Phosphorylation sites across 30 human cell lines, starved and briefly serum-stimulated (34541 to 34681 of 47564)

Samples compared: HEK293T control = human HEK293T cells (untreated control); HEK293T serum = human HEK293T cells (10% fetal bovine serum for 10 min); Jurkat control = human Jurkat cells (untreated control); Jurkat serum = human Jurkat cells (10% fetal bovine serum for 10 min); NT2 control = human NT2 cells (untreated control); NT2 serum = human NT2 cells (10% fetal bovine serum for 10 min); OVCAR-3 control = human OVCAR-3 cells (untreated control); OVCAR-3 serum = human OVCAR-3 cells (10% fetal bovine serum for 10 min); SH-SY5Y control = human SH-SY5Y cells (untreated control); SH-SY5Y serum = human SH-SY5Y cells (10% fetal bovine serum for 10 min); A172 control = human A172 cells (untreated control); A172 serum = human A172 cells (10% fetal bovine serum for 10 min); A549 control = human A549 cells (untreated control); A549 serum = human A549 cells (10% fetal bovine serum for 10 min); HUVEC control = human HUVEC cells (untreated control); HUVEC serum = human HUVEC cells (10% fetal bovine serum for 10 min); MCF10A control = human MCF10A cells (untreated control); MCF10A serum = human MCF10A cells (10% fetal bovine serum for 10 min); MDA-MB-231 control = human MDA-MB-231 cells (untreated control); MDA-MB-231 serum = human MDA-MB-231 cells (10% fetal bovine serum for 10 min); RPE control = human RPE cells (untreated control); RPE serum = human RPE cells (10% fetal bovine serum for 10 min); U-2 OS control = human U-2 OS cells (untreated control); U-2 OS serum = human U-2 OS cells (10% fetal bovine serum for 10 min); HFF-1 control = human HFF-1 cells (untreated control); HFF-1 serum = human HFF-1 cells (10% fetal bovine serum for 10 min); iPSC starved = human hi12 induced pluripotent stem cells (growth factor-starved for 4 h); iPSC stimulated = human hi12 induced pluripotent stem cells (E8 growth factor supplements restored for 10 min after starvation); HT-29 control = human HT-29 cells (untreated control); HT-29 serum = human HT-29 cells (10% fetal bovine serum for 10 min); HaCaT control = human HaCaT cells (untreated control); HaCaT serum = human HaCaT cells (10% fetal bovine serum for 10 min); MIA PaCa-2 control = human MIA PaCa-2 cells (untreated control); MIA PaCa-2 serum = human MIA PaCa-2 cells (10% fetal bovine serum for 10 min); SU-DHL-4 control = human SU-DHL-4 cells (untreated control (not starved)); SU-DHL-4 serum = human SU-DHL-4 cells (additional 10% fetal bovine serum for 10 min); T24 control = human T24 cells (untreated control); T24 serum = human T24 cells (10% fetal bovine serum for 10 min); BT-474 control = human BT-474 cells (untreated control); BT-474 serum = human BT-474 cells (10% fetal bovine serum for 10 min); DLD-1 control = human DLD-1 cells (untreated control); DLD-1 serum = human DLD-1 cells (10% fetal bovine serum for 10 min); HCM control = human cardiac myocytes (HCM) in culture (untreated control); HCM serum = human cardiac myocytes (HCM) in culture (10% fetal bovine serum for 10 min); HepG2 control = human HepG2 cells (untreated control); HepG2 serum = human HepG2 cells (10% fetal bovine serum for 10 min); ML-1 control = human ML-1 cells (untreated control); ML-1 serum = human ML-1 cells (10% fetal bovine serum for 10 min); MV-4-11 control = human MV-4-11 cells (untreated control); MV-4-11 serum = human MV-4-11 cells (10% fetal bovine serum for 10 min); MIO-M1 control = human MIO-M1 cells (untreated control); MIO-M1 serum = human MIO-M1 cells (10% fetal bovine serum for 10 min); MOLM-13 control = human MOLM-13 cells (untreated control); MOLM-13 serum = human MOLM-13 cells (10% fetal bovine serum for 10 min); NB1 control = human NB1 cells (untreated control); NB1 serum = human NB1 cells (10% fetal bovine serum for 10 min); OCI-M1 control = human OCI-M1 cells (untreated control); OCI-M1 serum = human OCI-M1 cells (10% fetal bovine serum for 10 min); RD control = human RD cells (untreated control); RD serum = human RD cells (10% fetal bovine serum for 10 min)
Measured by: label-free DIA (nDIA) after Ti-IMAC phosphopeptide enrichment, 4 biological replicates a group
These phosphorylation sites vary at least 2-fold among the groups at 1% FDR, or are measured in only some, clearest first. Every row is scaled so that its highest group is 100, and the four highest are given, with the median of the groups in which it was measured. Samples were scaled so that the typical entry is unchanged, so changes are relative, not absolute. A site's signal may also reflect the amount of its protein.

ERF Y116 – ETS domain-containing transcription factor ERF [P50548]	BT-474 serum (100), ML-1 control (80), ML-1 serum (71), HepG2 serum (60), median of 14 (27)
PRKAA1 T32 – 5'-AMP-activated protein kinase catalytic subunit alpha-1 [Q13131]	HCM serum (100), ML-1 control (93), HCM control (70), ML-1 serum (67), median of 14 (27)
PLCG1 S815 – 1-phosphatidylinositol 4,5-bisphosphate phosphodiesterase gamma-1 [P19174]	T24 serum (100), T24 control (95), MIO-M1 serum (59), SH-SY5Y serum (50), median of 30 (27)
LOC102724159 T746 [A0A0B4J2E5]	OCI-M1 control (100), OCI-M1 serum (93), iPSC stimulated (61), DLD-1 control (44), median of 20 (20)
ZBTB14 T225 – Zinc finger and BTB domain-containing protein 14 [O43829]	SU-DHL-4 serum (100), SU-DHL-4 control (51), Jurkat serum (51), SH-SY5Y serum (42), median of 20 (14)
KMT2C S2831 – Histone-lysine N-methyltransferase 2C [Q8NEZ4]	T24 control (100), T24 serum (71), NB1 control (27), NB1 serum (20), median of 12 (8)
DMXL2 S2197 – DmX-like protein 2 [Q8TDJ6]	MCF10A serum (100), HT-29 control (94), MCF10A control (91), HT-29 serum (85), median of 20 (40)
BMAL2 S55 – Basic helix-loop-helix ARNT-like protein 2 [Q8WYA1]	HaCaT serum (100), OVCAR-3 serum (95), HCM control (57), MDA-MB-231 control (50), median of 20 (29)
FHIP1B T902 – FHF complex subunit HOOK-interacting protein 1B [Q8N612]	HUVEC serum (100), HCM control (87), HUVEC control (68), RD control (31), median of 10 (22)
SIPA1L3 S1559 – Signal-induced proliferation-associated 1-like protein 3 [O60292]	BT-474 control (100), BT-474 serum (51), HT-29 serum (14), OVCAR-3 control (10), median of 6 (10)
PRPSAP2 S198 – Phosphoribosyl pyrophosphate synthase-associated protein 2 [O60256]	iPSC stimulated (100), U-2 OS serum (65), iPSC starved (54), SH-SY5Y control (38), median of 8 (32)
DLC1 S800 – Rho GTPase-activating protein 7 [Q96QB1]	HUVEC serum (100), HUVEC control (26), RPE serum (9), RPE control (4)
NUP107 T251 – Nuclear pore complex protein Nup107 [P57740]	HepG2 serum (100), HepG2 control (80), SH-SY5Y serum (52), NT2 serum (48), median of 40 (16)
SOX11 T280 – Transcription factor SOX-11 [P35716]	iPSC starved (100), iPSC stimulated (<1)
MEX3C S61 – RNA-binding E3 ubiquitin-protein ligase MEX3C [Q5U5Q3]	iPSC starved (100), iPSC stimulated (88), HUVEC serum (54), U-2 OS serum (34), median of 12 (32)
EFR3B Y796 – Protein EFR3 homolog B [Q9Y2G0]	RD control (100), RD serum (77), A172 serum (48), A549 control (22), median of 10 (20)
HNRNPA2B1 T159 – Heterogeneous nuclear ribonucleoproteins A2/B1 [P22626]	SU-DHL-4 serum (100), SU-DHL-4 control (53), MOLM-13 serum (28), MOLM-13 control (27), median of 8 (20)
GORASP1 S243 – Golgi reassembly-stacking protein 1 [Q9BQQ3]	MIO-M1 serum (100), MIO-M1 control (<1)
ARHGAP21 S1546 – Rho GTPase-activating protein 21 [Q5T5U3]	HaCaT control (100), HaCaT serum (2)
RANBP2 S1833 – E3 SUMO-protein ligase RanBP2 [P49792]	RD serum (100), RD control (98), OCI-M1 control (81), OCI-M1 serum (64), median of 14 (29)
PPM1B S93 – Protein phosphatase 1B [O75688]	SU-DHL-4 control (100), SU-DHL-4 serum (<1)
EPB41L1 S44 – Band 4.1-like protein 1 [Q9H4G0]	HaCaT serum (100), HaCaT control (97), A549 control (35), A549 serum (33), median of 10 (19)
ITPRID2 S869 – Protein ITPRID2 [P28290]	HUVEC control (100), ML-1 control (76), RD control (69), ML-1 serum (65), median of 14 (28)
STAG1 S1126 – Cohesin subunit SA-1 [Q8WVM7]	U-2 OS serum (100), A172 serum (42), OVCAR-3 serum (17), U-2 OS control (7), median of 8 (7)
TLE3 S205 – Transducin-like enhancer protein 3 [Q04726]	HEK293T control (100), HEK293T serum (<1)
ARAP3 S126 – Arf-GAP with Rho-GAP domain, ANK repeat and PH domain-containing protein 3 [Q8WWN8]	RPE serum (100), HepG2 control (65), HepG2 serum (48), RPE control (40), median of 20 (11)
ACIN1 S481 – Apoptotic chromatin condensation inducer in the nucleus [Q9UKV3]	A549 serum (100), DLD-1 serum (91), T24 serum (49), A549 control (46), median of 6 (46)
RASSF8 Y102 – Ras association domain-containing protein 8 [Q8NHQ8]	HFF-1 serum (100), HFF-1 control (45), NT2 serum (22), RPE serum (20), median of 14 (9)
COBL S566 – Protein cordon-bleu [O75128]	BT-474 control (100), BT-474 serum (38), RD control (31), HaCaT serum (15), median of 8 (15)
SUSD5 S325 – Sushi domain-containing protein 5 [O60279]	RPE control (100), RPE serum (96), HFF-1 control (46), MDA-MB-231 control (30), median of 14 (11)
TUT1 T329 – Speckle targeted PIP5K1A-regulated poly(A) polymerase [Q9H6E5]	SU-DHL-4 control (100), SU-DHL-4 serum (68), HaCaT serum (32), Jurkat control (12), median of 6 (12)
CEP97 T542 – Centrosomal protein of 97 kDa [Q8IW35]	NB1 control (100), NB1 serum (83), U-2 OS control (77), MDA-MB-231 serum (67), median of 18 (25)
TLK2 S73 – Serine/threonine-protein kinase tousled-like 2 [Q86UE8]	SU-DHL-4 control (100), SU-DHL-4 serum (90), T24 control (46), HaCaT serum (39), median of 12 (13)
RGS14 S338 – Regulator of G-protein signaling 14 [O43566]	MOLM-13 control (100), Jurkat serum (63), HT-29 control (51), SU-DHL-4 serum (38), median of 12 (22)
PEAK1 S914 – Inactive tyrosine-protein kinase PEAK1 [Q9H792]	HCM serum (100), HCM control (91), ML-1 serum (57), ML-1 control (41), median of 8 (35)
NUP107 T55 – Nuclear pore complex protein Nup107 [P57740]	OVCAR-3 serum (100), BT-474 serum (76), MOLM-13 control (63), MIO-M1 serum (63), median of 20 (27)
AHNAK S67 – Neuroblast differentiation-associated protein AHNAK [Q09666]	MCF10A serum (100), OVCAR-3 serum (62), A172 serum (48), MDA-MB-231 serum (21), median of 14 (16)
ACOX3 S288 – Peroxisomal acyl-coenzyme A oxidase 3 [O15254]	MCF10A control (100), A549 control (61), MCF10A serum (55), A549 serum (34), median of 16 (22)
RANBP3 S244 – Ran-binding protein 3 [Q9H6Z4]	Jurkat control (100), MIA PaCa-2 control (58), HEK293T control (37), SU-DHL-4 serum (31), median of 18 (11)
STK11IP S420 – Serine/threonine-protein kinase 11-interacting protein [Q8N1F8]	RD control (100), RD serum (43), A172 control (39), RPE serum (38), median of 18 (14)
CRACDL S937 – CRACD-like protein [Q6NV74]	BT-474 control (100), BT-474 serum (34), HT-29 control (4), HT-29 serum (2)
TEPSIN S423 – AP-4 complex accessory subunit Tepsin [Q96N21]	MV-4-11 control (100), HepG2 control (61), RD control (60), DLD-1 serum (57), median of 12 (22)
EEF2K S492 – Eukaryotic elongation factor 2 kinase [O00418]	MV-4-11 serum (100), MV-4-11 control (95), OCI-M1 control (50), Jurkat control (42), median of 8 (39)
CSDE1 T525 – Cold shock domain-containing protein E1 [O75534]	SU-DHL-4 control (100), MOLM-13 serum (58), SU-DHL-4 serum (55), MOLM-13 control (46), median of 6 (46)
TNS1 T504 – Tensin-1 [Q9HBL0]	HCM control (100), HCM serum (70), U-2 OS serum (3), U-2 OS control (2)
WDR62 T1191 – WD repeat-containing protein 62 [O43379]	MDA-MB-231 control (100), MDA-MB-231 serum (91), iPSC stimulated (87), iPSC starved (73), median of 12 (49)
MLLT10 S536 – Protein AF-10 [P55197]	iPSC starved (100), iPSC stimulated (83), OCI-M1 serum (60), MV-4-11 serum (48), median of 12 (29)
CABIN1 S457 – Calcineurin-binding protein cabin-1 [Q9Y6J0]	HepG2 serum (100), HepG2 control (48), MIA PaCa-2 serum (8), MIA PaCa-2 control (8), median of 6 (8)
AFDN T1336 – Afadin [P55196]	HUVEC serum (100), HEK293T serum (91), HUVEC control (81), U-2 OS control (78), median of 18 (50)
DSN1 S58 – Kinetochore-associated protein DSN1 homolog [Q9H410]	SU-DHL-4 control (100), SU-DHL-4 serum (97), SH-SY5Y serum (90), NT2 serum (84), median of 16 (34)
SAYSD1 T30 – SAYSvFN domain-containing protein 1 [Q9NPB0]	BT-474 serum (100), Jurkat serum (53), Jurkat control (50), BT-474 control (42), median of 8 (8)
TFAM S160 – Transcription factor A, mitochondrial [Q00059]	OVCAR-3 serum (100), HepG2 serum (75), HepG2 control (75), OVCAR-3 control (54), median of 12 (42)
NUMA1 T1818 – Nuclear mitotic apparatus protein 1 [Q14980]	NB1 control (100), SH-SY5Y control (87), NB1 serum (70), SH-SY5Y serum (65), median of 18 (30)
HIVEP1 S1051 – Zinc finger protein 40 [P15822]	SU-DHL-4 serum (100), SU-DHL-4 control (45), Jurkat control (40), HaCaT control (28), median of 10 (5)
TLN1 T1263 – Talin-1 [Q9Y490]	HFF-1 control (100), RPE control (95), HFF-1 serum (70), RPE serum (62), median of 28 (12)
UNKL S453 – Putative E3 ubiquitin-protein ligase UNKL [Q9H9P5]	ML-1 serum (100), T24 serum (65), T24 control (37), ML-1 control (35), median of 10 (23)
TC2N S191 – Tandem C2 domains nuclear protein [Q8N9U0]	BT-474 control (100), BT-474 serum (79), OVCAR-3 control (27), OVCAR-3 serum (23), median of 6 (23)
FAM171A2 S370 – Protein FAM171A2 [A8MVW0]	RPE serum (100), RPE control (<1)
DLX3 S21 – Homeobox protein DLX-3 [O60479]	HaCaT serum (100), HaCaT control (46), BT-474 serum (24), BT-474 control (18), median of 8 (13)
TAX1BP1 S723 – Tax1-binding protein 1 [Q86VP1]	DLD-1 control (100), DLD-1 serum (2)
ARF1 S62 – ADP-ribosylation factor 1 [P84077]	MDA-MB-231 serum (100), MDA-MB-231 control (75), HEK293T serum (67), HepG2 control (61), median of 34 (31)
NBR1 S334 – Next to BRCA1 gene 1 protein [Q14596]	HCM control (100), HCM serum (84), ML-1 control (55), HepG2 serum (30), median of 12 (22)
AHI1 S1127 – Jouberin [Q8N157]	T24 serum (100), Jurkat control (83), HEK293T control (61), MIA PaCa-2 control (45), median of 16 (11)
EPB41L5 T439 – Band 4.1-like protein 5 [Q9HCM4]	HUVEC control (100), SH-SY5Y control (62), SH-SY5Y serum (2), HUVEC serum (2)
MARCHF7 S164 – E3 ubiquitin-protein ligase MARCHF7 [Q9H992]	OVCAR-3 serum (100), OVCAR-3 control (79), HUVEC control (72), iPSC starved (70), median of 22 (30)
DPF2 T125 – Zinc finger protein ubi-d4 [Q92785]	iPSC stimulated (100), iPSC starved (61), SH-SY5Y control (59), DLD-1 serum (46), median of 14 (22)
ULK2 S509 – Serine/threonine-protein kinase ULK2 [Q8IYT8]	HFF-1 control (100), A172 control (25), HUVEC control (14), HCM control (11), median of 12 (7)
BCL2L12 S161 – Bcl-2-like protein 12 [Q9HB09]	MIA PaCa-2 serum (100), MIA PaCa-2 control (84), MIO-M1 control (71), MDA-MB-231 serum (52), median of 10 (37)
SAP30BP S104 – SAP30-binding protein [Q9UHR5]	OCI-M1 control (100), NT2 control (97), iPSC starved (91), A172 control (86), median of 36 (35)
RRBP1 T684 – Ribosome-binding protein 1 [Q9P2E9]	HFF-1 serum (100), MIO-M1 serum (48), HFF-1 control (38), MCF10A serum (37), median of 12 (12)
ANLN S308 – Anillin [Q9NQW6]	MIO-M1 serum (100), U-2 OS serum (56), MIO-M1 control (54), HT-29 control (32), median of 14 (22)
JARID2 S321 – Protein Jumonji [Q92833]	iPSC starved (100), iPSC stimulated (99), NT2 control (25), NT2 serum (19), median of 6 (19)
MICAL3 T867 – [F-actin]-monooxygenase MICAL3 [Q7RTP6]	MIA PaCa-2 control (100), RD control (76), MIO-M1 control (72), MIA PaCa-2 serum (65), median of 12 (55)
MAPK6 S556 – Mitogen-activated protein kinase 6 [Q16659]	MCF10A control (100), HepG2 serum (67), T24 control (55), HepG2 control (54), median of 10 (30)
CC2D1B T374 – Coiled-coil and C2 domain-containing protein 1B [Q5T0F9]	RPE serum (100), HFF-1 serum (99), ML-1 serum (42), HCM serum (40), median of 8 (15)
C6orf132 S677 – Uncharacterized protein C6orf132 [Q5T0Z8]	OVCAR-3 control (100), OVCAR-3 serum (61), BT-474 serum (38), BT-474 control (30), median of 6 (30)
SLC2A13 S17 – Proton myo-inositol cotransporter [Q96QE2]	HCM serum (100), HCM control (49), HEK293T serum (10), HEK293T control (5)
PLCL1 S569 – Inactive phospholipase C-like protein 1 [Q15111]	HCM control (100), HCM serum (83), HUVEC control (13), HFF-1 control (8), median of 6 (8)
BCL6 S3 – B-cell lymphoma 6 protein [P41182]	SU-DHL-4 control (100), SU-DHL-4 serum (91), HepG2 control (32), HT-29 serum (28), median of 8 (24)
CBARP S699 – Voltage-dependent calcium channel beta subunit-associated regulatory protein [Q8N350]	NB1 serum (100), HUVEC control (98), NB1 control (95), HUVEC serum (93), median of 32 (32)
FAM114A1 S196 – Protein NOXP20 [Q8IWE2]	HUVEC serum (100), HUVEC control (67), U-2 OS control (64), ML-1 serum (51), median of 8 (50)
SCAF11 S1169 – Protein SCAF11 [Q99590]	BT-474 serum (100), HaCaT serum (41), RD serum (36), HaCaT control (26), median of 10 (17)
TRMT10A S318 – tRNA methyltransferase 10 homolog A [Q8TBZ6]	SU-DHL-4 serum (100), Jurkat control (41), HaCaT control (36), SU-DHL-4 control (33), median of 16 (21)
RBBP8NL S210 – RBBP8 N-terminal-like protein [Q8NC74]	HT-29 serum (100), HT-29 control (79), HaCaT control (41), OVCAR-3 control (32), median of 8 (30)
SRRM2 S323 – Serine/arginine repetitive matrix protein 2 [Q9UQ35]	MCF10A control (100), MIA PaCa-2 serum (97), NT2 control (96), MCF10A serum (87), median of 60 (48)
SETD1A T1475 – Histone-lysine N-methyltransferase SETD1A [O15047]	OCI-M1 serum (100), OCI-M1 control (71), iPSC stimulated (65), NT2 serum (45), median of 16 (31)
FANCI S411 – Fanconi anemia group I protein [Q9NVI1]	MIA PaCa-2 control (100), HUVEC serum (70), MIA PaCa-2 serum (9), HUVEC control (8), median of 6 (8)
ACIN1 S376 – Apoptotic chromatin condensation inducer in the nucleus [Q9UKV3]	SU-DHL-4 serum (100), SU-DHL-4 control (98), iPSC starved (48), OVCAR-3 control (47), median of 8 (45)
RFFL S141 – E3 ubiquitin-protein ligase rififylin [Q8WZ73]	BT-474 control (100), BT-474 serum (96), A172 serum (82), RD serum (65), median of 10 (37)
HSBP1 S66 – Heat shock factor-binding protein 1 [O75506]	RPE serum (100), RPE control (97), OVCAR-3 control (23), U-2 OS control (21), median of 8 (11)
DSP S2202 – Desmoplakin [P15924]	HaCaT serum (100), HaCaT control (44), DLD-1 serum (24), DLD-1 control (<1)
FAM171A1 S844 – Protein FAM171A1 [Q5VUB5]	HUVEC control (100), HUVEC serum (97), MDA-MB-231 serum (2), MDA-MB-231 control (1)
SELENOH S78 – Selenoprotein H [Q8IZQ5]	OCI-M1 serum (100), OCI-M1 control (64), MV-4-11 serum (63), MOLM-13 control (54), median of 8 (47)
GABBR2 T763 – Gamma-aminobutyric acid type B receptor subunit 2 [O75899]	HUVEC serum (100), HUVEC control (83), ML-1 control (39), ML-1 serum (36), median of 10 (15)
SYNE1 S2154 – Nesprin-1 [Q8NF91]	RD serum (100), RD control (30), MDA-MB-231 serum (3), MDA-MB-231 control (2)
ANXA3 S77 – Annexin A3 [P12429]	MCF10A serum (100), MCF10A control (93), DLD-1 control (59), DLD-1 serum (16), median of 10 (10)
AKAP12 S1331 – A-kinase anchor protein 12 [Q02952]	OVCAR-3 serum (100), OVCAR-3 control (62), NB1 control (27), T24 serum (15), median of 10 (12)
KANK1 S70 – KN motif and ankyrin repeat domain-containing protein 1 [Q14678]	HaCaT control (100), HaCaT serum (75), MCF10A control (19), OVCAR-3 control (7), median of 8 (6)
GNA13 S124 – Guanine nucleotide-binding protein subunit alpha-13 [Q14344]	HepG2 control (100), HCM control (88), HCM serum (67), HepG2 serum (55), median of 16 (16)
TBR1 S652 – T-box brain protein 1 [Q16650]	RD control (100), RD serum (88), NB1 serum (10), NB1 control (1)
CAMKV T419 – CaM kinase-like vesicle-associated protein [Q8NCB2]	NB1 serum (100), NB1 control (97), NT2 control (88), NT2 serum (74), median of 6 (74)
FCHO1 S529 – F-BAR domain only protein 1 [O14526]	MV-4-11 serum (100), MV-4-11 control (77), MOLM-13 serum (57), OCI-M1 serum (34), median of 8 (27)
SYNGR2 S14 – Synaptogyrin-2 [O43760]	HT-29 serum (100), HT-29 control (87), OVCAR-3 serum (6), OVCAR-3 control (5)
PLEKHG1 S1323 – Pleckstrin homology domain-containing family G member 1 [Q9ULL1]	U-2 OS control (100), U-2 OS serum (59), HEK293T control (11), HEK293T serum (5)
TAX1BP1 T702 – Tax1-binding protein 1 [Q86VP1]	RD serum (100), A549 control (41), RD control (25), OCI-M1 control (23), median of 8 (21)
ANXA11 T290 – Annexin A11 [P50995]	RD serum (100), RD control (76), MIO-M1 control (12), OCI-M1 serum (8), median of 10 (6)
PRR36 T171 – Proline-rich protein 36 [Q9H6K5]	SH-SY5Y serum (100), SH-SY5Y control (92), OVCAR-3 control (43), OVCAR-3 serum (30), median of 10 (14)
NOXA1 S239 – NADPH oxidase activator 1 [Q86UR1]	BT-474 control (100), BT-474 serum (71), HaCaT control (8), HaCaT serum (5)
MGA S1412 – MAX gene-associated protein [Q8IWI9]	SH-SY5Y control (100), HepG2 control (77), MOLM-13 serum (31), HepG2 serum (26), median of 8 (23)
ANKRD27 T1041 – Ankyrin repeat domain-containing protein 27 [Q96NW4]	OCI-M1 serum (100), OCI-M1 control (61), MV-4-11 control (33), MV-4-11 serum (26), median of 6 (26)
KIAA0586 S321 – Protein TALPID3 [Q9BVV6]	MDA-MB-231 serum (100), MDA-MB-231 control (88), RD serum (23), A549 control (22), median of 8 (11)
ZC3HC1 S58 – Zinc finger C3HC-type protein 1 [Q86WB0]	SU-DHL-4 serum (100), SH-SY5Y control (86), T24 serum (86), SH-SY5Y serum (81), median of 28 (36)
TES S226 – Testin [Q9UGI8]	SH-SY5Y control (100), SH-SY5Y serum (72), OVCAR-3 control (9), OVCAR-3 serum (3)
PEX26 S211 – Peroxisome assembly protein 26 [Q7Z412]	SU-DHL-4 control (100), SU-DHL-4 serum (87), MDA-MB-231 serum (63), OVCAR-3 control (42), median of 18 (16)
CPSF7 S409 – Cleavage and polyadenylation specificity factor subunit 7 [Q8N684]	NB1 control (100), NB1 serum (98), U-2 OS control (96), MIA PaCa-2 control (95), median of 30 (42)
PREX1 S655 – Phosphatidylinositol 3,4,5-trisphosphate-dependent Rac exchanger 1 protein [Q8TCU6]	MOLM-13 serum (100), MOLM-13 control (88), MV-4-11 serum (7), MV-4-11 control (4)
CIPC S173 – CLOCK-interacting pacemaker [Q9C0C6]	Jurkat serum (100), Jurkat control (80), HT-29 control (43), HT-29 serum (23), median of 6 (23)
CDC25A S261 – M-phase inducer phosphatase 1 [P30304]	iPSC starved (100), iPSC stimulated (68), Jurkat control (33), OCI-M1 serum (30), median of 10 (11)
CTNNB1 S222 – Catenin beta-1 [P35222]	RD control (100), RD serum (78), SH-SY5Y control (69), MIO-M1 control (56), median of 8 (42)
IRAK3 Y105 – Interleukin-1 receptor-associated kinase 3 [Q9Y616]	HCM serum (100), HFF-1 serum (60), MDA-MB-231 serum (17), MDA-MB-231 control (13), median of 6 (13)
MYO19 Y687 – Unconventional myosin-XIX [Q96H55]	MCF10A serum (100), MOLM-13 control (83), MIO-M1 serum (66), HaCaT control (49), median of 18 (29)
RICTOR S1348 – Rapamycin-insensitive companion of mTOR [Q6R327]	RD serum (100), RD control (71), OCI-M1 control (7), OCI-M1 serum (4)
PHIP S1796 – PH-interacting protein [Q8WWQ0]	iPSC stimulated (100), SH-SY5Y serum (64), BT-474 control (47), MDA-MB-231 serum (43), median of 24 (18)
AUTS2 S1241 – Autism susceptibility gene 2 protein [Q8WXX7]	SH-SY5Y control (100), OVCAR-3 serum (92), SH-SY5Y serum (88), OVCAR-3 control (4)
CTCF S450 – Transcriptional repressor CTCF [P49711]	T24 serum (100), T24 control (77), BT-474 serum (14), OVCAR-3 serum (12), median of 8 (11)
VAT1 S222 – Synaptic vesicle membrane protein VAT-1 homolog [Q99536]	HFF-1 control (100), HCM control (79), HCM serum (52), HFF-1 serum (43), median of 16 (20)
FAM117B T105 – Protein FAM117B [Q6P1L5]	iPSC starved (100), HFF-1 serum (97), A549 control (90), HUVEC serum (85), median of 54 (27)
ARID1B S990 – AT-rich interactive domain-containing protein 1B [Q8NFD5]	SH-SY5Y control (100), NB1 serum (69), HepG2 serum (61), iPSC stimulated (57), median of 20 (20)
DACT3 S387 – Dapper homolog 3 [Q96B18]	SH-SY5Y control (100), SH-SY5Y serum (22), HEK293T control (17), MIO-M1 control (12), median of 6 (12)
PDX1 S268 – Pancreas/duodenum homeobox protein 1 [P52945]	DLD-1 control (100), BT-474 control (98), BT-474 serum (89), DLD-1 serum (51), median of 6 (51)
HERC1 T2722 – Probable E3 ubiquitin-protein ligase HERC1 [Q15751]	OVCAR-3 serum (100), OVCAR-3 control (72), U-2 OS control (5), U-2 OS serum (2)
TECR S49 – Very-long-chain enoyl-CoA reductase [Q9NZ01]	Jurkat control (100), Jurkat serum (94), OCI-M1 control (83), NT2 control (57), median of 12 (50)
CHD7 S2275 – Chromodomain-helicase-DNA-binding protein 7 [Q9P2D1]	NT2 serum (100), SH-SY5Y control (40), SH-SY5Y serum (30), NT2 control (12), median of 8 (10)
CARMIL1 T1085 – F-actin-uncapping protein LRRC16A [Q5VZK9]	OVCAR-3 control (100), HEK293T control (28), HaCaT control (9), OVCAR-3 serum (8), median of 8 (7)
JMY T948 – Junction-mediating and -regulatory protein [Q8N9B5]	HFF-1 serum (100), NB1 serum (92), HEK293T serum (89), HEK293T control (83), median of 16 (42)
ARHGEF17 T702 – Rho guanine nucleotide exchange factor 17 [Q96PE2]	HFF-1 control (100), BT-474 serum (80), A172 serum (79), HUVEC serum (77), median of 28 (29)
NACA S1388 – Nascent polypeptide-associated complex subunit alpha, muscle-specific form [E9PAV3]	RD control (100), RD serum (98), NB1 serum (14), NB1 control (13)
RAD54L S4 – DNA repair and recombination protein RAD54-like [Q92698]	HEK293T serum (100), HEK293T control (98), SH-SY5Y control (78), SH-SY5Y serum (57), median of 18 (28)
ZMYND8 S427 – MYND-type zinc finger-containing chromatin reader ZMYND8 [Q9ULU4]	A549 serum (100), A549 control (2)
TACR1 S347 – Substance-P receptor [P25103]	OVCAR-3 control (100), OVCAR-3 serum (72), MIO-M1 serum (65), MIO-M1 control (57), median of 8 (39)
NAT10 S272 – RNA cytidine acetyltransferase [Q9H0A0]	SH-SY5Y serum (100), SH-SY5Y control (89), OVCAR-3 control (39), OVCAR-3 serum (19), median of 6 (19)